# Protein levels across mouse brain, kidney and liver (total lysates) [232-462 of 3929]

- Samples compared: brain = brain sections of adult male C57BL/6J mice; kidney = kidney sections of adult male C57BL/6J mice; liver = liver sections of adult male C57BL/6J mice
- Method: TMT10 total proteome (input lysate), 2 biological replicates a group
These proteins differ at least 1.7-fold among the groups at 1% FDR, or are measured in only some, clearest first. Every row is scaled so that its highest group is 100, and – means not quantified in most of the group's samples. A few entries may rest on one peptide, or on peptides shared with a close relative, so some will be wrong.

Gria2: brain = 100, kidney = 8, liver = 14; Iigp1: brain = 7, kidney = 7, liver = 100; Lsamp: brain = 100, kidney = 8, liver = 9; Slc9a3: brain = 9, kidney = 100, liver = 5; Slco1a6: brain = 9, kidney = 100, liver = 3; Vamp1: brain = 100, kidney = 4, liver = 6; Snca: brain = 100, kidney = 8, liver = 13; Rpgr: brain = 10, kidney = 8, liver = 100.
Gls: brain = 100, kidney = 41, liver = 8; Ces3a: brain = 8, kidney = 11, liver = 100; Vil1: brain = 8, kidney = 100, liver = 8; Ceacam1: brain = 6, kidney = 18, liver = 100; Ces2e: brain = 8, kidney = 11, liver = 100; Vat1l: brain = 100, kidney = 8, liver = 3; Cd1d1: brain = 8, kidney = 6, liver = 100; F11: brain = 6, kidney = 27, liver = 100.
Rab3b: brain = 100, kidney = 8, liver = 6; Stbd1: brain = 9, kidney = 13, liver = 100; Elovl2: brain = 7, kidney = 6, liver = 100; Acox3: brain = 8, kidney = 100, liver = 18; Pfkp: brain = 100, kidney = 23, liver = 8; Nefm: brain = 100, kidney = 9, liver = 9; Ckmt1: brain = 100, kidney = 24, liver = 7; Jam3: brain = 100, kidney = 20, liver = 8.
Chd7: brain = 100, kidney = 7, liver = 5; Cntn1: brain = 100, kidney = 9, liver = 9; Slc6a18: brain = 12, kidney = 100, liver = 8; Umod: brain = 7, kidney = 100, liver = 7; Tasor2: brain = 7, kidney = 20, liver = 100; Stxbp1: brain = 100, kidney = 9, liver = 9; Sult1d1: brain = 8, kidney = 100, liver = 36; Cyp2c37: brain = 7, kidney = 6, liver = 100.
Gcnt1: brain = 8, kidney = 100, liver = 5; Tspan7: brain = 100, kidney = 8, liver = 11; Acan: brain = 100, kidney = 8, liver = 10; Acsf2: brain = 14, kidney = 8, liver = 100; Cyp4b1: brain = 9, kidney = 100, liver = 13; Slc25a36: brain = 35, kidney = 100, liver = 6; Phlda1: brain = 12, kidney = 4, liver = 100; Mapk10: brain = 100, kidney = 6, liver = 16.
Asrgl1: brain = 100, kidney = 9, liver = 9; Abcb11: brain = 10, kidney = 8, liver = 100; Syngr3: brain = 100, kidney = 6, liver = 6; Pah: brain = 9, kidney = 39, liver = 100; Aldoc: brain = 100, kidney = 9, liver = 9; Slc23a1: brain = 9, kidney = 100, liver = 17; Gnmt: brain = 7, kidney = 9, liver = 100; Gnb5: brain = 100, kidney = 12, liver = 8.
Tdo2: brain = 10, kidney = 8, liver = 100; Arhgap30: brain = 100, kidney = 10, liver = 4; Pdzk1: brain = 9, kidney = 100, liver = 21; Cpne6: brain = 100, kidney = 8, liver = 9; Pipox: brain = 9, kidney = 100, liver = 36; Map1b: brain = 100, kidney = 10, liver = 9; Shmt1: brain = 8, kidney = 20, liver = 100; Kynu: brain = 14, kidney = 7, liver = 100.
Dnajc6: brain = 100, kidney = 12, liver = 8; Gad1: brain = 100, kidney = 13, liver = 8; Pklr: brain = 8, kidney = 12, liver = 100; Gpr37: brain = 100, kidney = 16, liver = 3; Napb: brain = 100, kidney = 9, liver = 9; Cyp3a13: brain = 7, kidney = 7, liver = 100; Amph: brain = 100, kidney = 9, liver = 9; Gria3: brain = 100, kidney = 8, liver = 7.
Atp6v0c: brain = 100, kidney = 52, liver = 7; Cyp2c29: brain = 11, kidney = 9, liver = 100; Glyat: brain = 9, kidney = 100, liver = 65; Map6: brain = 100, kidney = 9, liver = 9; Slc5a12: brain = 7, kidney = 100, liver = 7; Eef1a2: brain = 100, kidney = 9, liver = 23; Myo7b: brain = 9, kidney = 100, liver = 15; Synj1: brain = 100, kidney = 10, liver = 9.
Amacr: brain = 9, kidney = 100, liver = 35; Cdk14: brain = 100, kidney = 6, liver = 2; Cdh1: brain = 9, kidney = 100, liver = 29; Cyp2a12: brain = 13, kidney = 8, liver = 100; Cyp4f13: brain = 8, kidney = 13, liver = 100; Asl: brain = 9, kidney = 24, liver = 100; Ass1: brain = 8, kidney = 73, liver = 100; Akap5: brain = 100, kidney = 9, liver = 12.
Nrxn3: brain = 100, kidney = 9, liver = 12; Srcin1: brain = 100, kidney = 13, liver = 9; Galm: brain = 9, kidney = 76, liver = 100; Rtn1: brain = 100, kidney = 9, liver = 11; Hcn2: brain = 100, kidney = 13, liver = 7; Pigr: brain = 8, kidney = 19, liver = 100; Dbn1: brain = 100, kidney = 15, liver = 9; Atp1b1: brain = 100, kidney = 85, liver = 9.
Sec16b: brain = 9, kidney = 11, liver = 100; Lcmt2: brain = 100, kidney = 6, liver = 6; Dpysl5: brain = 100, kidney = 11, liver = 10; Sec14l2: brain = 12, kidney = 7, liver = 100; Cplx1: brain = 100, kidney = 12, liver = 3; Mobp: brain = 100, kidney = 8, liver = 10; Cyp1a2: brain = 11, kidney = 7, liver = 100; Gabrb2: brain = 100, kidney = 10, liver = 11.
Cadm3: brain = 100, kidney = 10, liver = 12; Map1a: brain = 100, kidney = 10, liver = 10; Dhtkd1: brain = 8, kidney = 100, liver = 97; Cryl1: brain = 9, kidney = 100, liver = 15; Sh3gl2: brain = 100, kidney = 11, liver = 8; Sept8: brain = 100, kidney = 12, liver = 9; Rap2b: brain = 100, kidney = 7, liver = 8; Atp11c: brain = 10, kidney = 13, liver = 100.
Sult2a8: brain = 12, kidney = 10, liver = 100; Tubgcp4: brain = 100, kidney = 7, liver = 12; Nat8f1: brain = 10, kidney = 89, liver = 100; Dlg2: brain = 100, kidney = 12, liver = 10; Prkcb: brain = 100, kidney = 8, liver = 9; Stmn2: brain = 100, kidney = 7, liver = 19; Snap91: brain = 100, kidney = 10, liver = 11; Slc12a1: brain = 11, kidney = 100, liver = 10.
Q91V76: brain = 8, kidney = 100, liver = 71; Pakap: brain = 100, kidney = 11, liver = 7; Gatm: brain = 10, kidney = 100, liver = 10; Sirpa: brain = 100, kidney = 12, liver = 10; Ank2: brain = 100, kidney = 12, liver = 10; Qprt: brain = 9, kidney = 32, liver = 100; Diras2: brain = 100, kidney = 8, liver = 10; Ldhd: brain = 9, kidney = 100, liver = 19.
Hykk: brain = 10, kidney = 100, liver = 33; Gnaz: brain = 100, kidney = 13, liver = 9; Prkcg: brain = 100, kidney = 15, liver = 10; Slc7a2: brain = 54, kidney = 9, liver = 100; Dlg4: brain = 100, kidney = 10, liver = 10; Hsd11b2: brain = 12, kidney = 100, liver = 9; Gstp1: brain = 10, kidney = 15, liver = 100; Ehhadh: brain = 9, kidney = 100, liver = 19.
Pak3: brain = 100, kidney = 12, liver = 9; Atp11a: brain = 11, kidney = 100, liver = 10; Atp6v0a4: brain = 12, kidney = 100, liver = 10; Pon1: brain = 8, kidney = 6, liver = 100; Uroc1: brain = 10, kidney = 18, liver = 100; Gabrg2: brain = 100, kidney = 11, liver = 10; Igsf8: brain = 100, kidney = 11, liver = 11; Tagln3: brain = 100, kidney = 11, liver = 7.
Mapt: brain = 100, kidney = 24, liver = 10; Cyp2d9: brain = 9, kidney = 9, liver = 100; Pvalb: brain = 100, kidney = 16, liver = 9; Pdzk1ip1: brain = 10, kidney = 100, liver = 12; Fsd1: brain = 100, kidney = 9, liver = 9; Dpyd: brain = 9, kidney = 15, liver = 100; Baat: brain = 8, kidney = 11, liver = 100; Hsd17b6: brain = 9, kidney = 8, liver = 100.
Oxr1: brain = 100, kidney = 10, liver = 16; Cubn: brain = 11, kidney = 100, liver = 13; Adgrl1: brain = 100, kidney = 11, liver = 11; Dpysl2: brain = 100, kidney = 12, liver = 11; Krt18: brain = 10, kidney = 15, liver = 100; Zc2hc1a: brain = 100, kidney = 33, liver = 3; Ctsc: brain = 8, kidney = 42, liver = 100; Scin: brain = 10, kidney = 100, liver = 10.
Cyp2a5: brain = 9, kidney = 19, liver = 100; Cds1: brain = 100, kidney = 34, liver = 8; Ces3b: brain = 9, kidney = 8, liver = 100; Fam171a2: brain = 100, kidney = 13, liver = 10; Tspan2: brain = 100, kidney = 13, liver = 11; Dmgdh: brain = 9, kidney = 33, liver = 100; Dpep1: brain = 12, kidney = 100, liver = 9; Dpp4: brain = 10, kidney = 53, liver = 100.
Echdc2: brain = 9, kidney = 100, liver = 63; Ctnna2: brain = 100, kidney = 11, liver = 12; Scn1b: brain = 100, kidney = 8, liver = 24; Slc5a9: brain = 7, kidney = 100, liver = 8; Gprin1: brain = 100, kidney = 10, liver = 10; Ugt1a7: brain = 10, kidney = 100, liver = 24; Slc24a2: brain = 100, kidney = 11, liver = 11; Scd1: brain = 9, kidney = 7, liver = 100.
Slc22a13: brain = 10, kidney = 100, liver = 12; Acsl5: brain = 10, kidney = 10, liver = 100; Slc7a7: brain = 7, kidney = 100, liver = 9; Madd: brain = 100, kidney = 14, liver = 11; GOLGA7B: brain = 100, kidney = 7, liver = 10; Cyp7b1: brain = 10, kidney = 33, liver = 100; Pon3: brain = 11, kidney = 15, liver = 100; Steap4: brain = 8, kidney = 11, liver = 100.
Fdx1: brain = 10, kidney = 28, liver = 100; Cyp4a12a: brain = 11, kidney = 15, liver = 100; P4hb: brain = 11, kidney = 35, liver = 100; Dpysl4: brain = 100, kidney = 14, liver = 11; Akr1d1: brain = 10, kidney = 13, liver = 100; Anpep: brain = 11, kidney = 100, liver = 22; Lactb2: brain = 11, kidney = 100, liver = 51; Nphs2: brain = 5, kidney = 100, liver = 5.
Ugt1a9: brain = 7, kidney = 6, liver = 100; Ezr: brain = 20, kidney = 100, liver = 11; Rhob: brain = 100, kidney = 15, liver = 7; Tnr: brain = 100, kidney = 8, liver = 9; Plppr4: brain = 100, kidney = 9, liver = 9; Trpm3: brain = 100, kidney = 15, liver = 9; Mpp2: brain = 100, kidney = 14, liver = 9; Stab2: brain = 16, kidney = 10, liver = 100.
Epb41l3: brain = 100, kidney = 27, liver = 11; Kmo: brain = 10, kidney = 35, liver = 100; Slc25a13: brain = 11, kidney = 56, liver = 100; Cltrn: brain = 10, kidney = 100, liver = 6; Gckr: brain = 13, kidney = 10, liver = 100; Acox1: brain = 11, kidney = 100, liver = 74; Gls2: brain = 11, kidney = 15, liver = 100; Nsf: brain = 100, kidney = 13, liver = 11.
Ap3b2: brain = 100, kidney = 11, liver = 12; Cadps: brain = 100, kidney = 12, liver = 11; Krt7: brain = 10, kidney = 100, liver = 16; Myo5a: brain = 100, kidney = 11, liver = 10; Ugt1a6: brain = 10, kidney = 11, liver = 100; Sephs2: brain = 11, kidney = 43, liver = 100; Bbox1: brain = 16, kidney = 11, liver = 100; Btbd17: brain = 100, kidney = 19, liver = 9.
Phgdh: brain = 100, kidney = 16, liver = 10; Cnrip1: brain = 100, kidney = 12, liver = 9; Slc22a1: brain = 11, kidney = 100, liver = 74; Acy3: brain = 5, kidney = 100, liver = 9; Lgmn: brain = 11, kidney = 100, liver = 85; Tmem97: brain = 10, kidney = 17, liver = 100; Scn2a: brain = 100, kidney = 14, liver = 12; Pex11g: brain = 11, kidney = 100, liver = 78.
Hpcal4: brain = 100, kidney = 7, liver = 8; Slc38a3: brain = 42, kidney = 8, liver = 100; Add1: brain = 100, kidney = 30, liver = 11; Chdh: brain = 11, kidney = 100, liver = 46; Glyctk: brain = 10, kidney = 90, liver = 100; Vnn1: brain = 10, kidney = 100, liver = 39; Icam5: brain = 100, kidney = 12, liver = 38; Syngr1: brain = 100, kidney = 9, liver = 9.
Gm4952: brain = 10, kidney = 10, liver = 100; Kcnj10: brain = 100, kidney = 30, liver = 9; Ncam1: brain = 100, kidney = 12, liver = 12; Psd: brain = 100, kidney = 6, liver = 14; Lgals9: brain = 9, kidney = 10, liver = 100; Lgi1: brain = 100, kidney = 12, liver = 9; Ces1f: brain = 11, kidney = 100, liver = 98.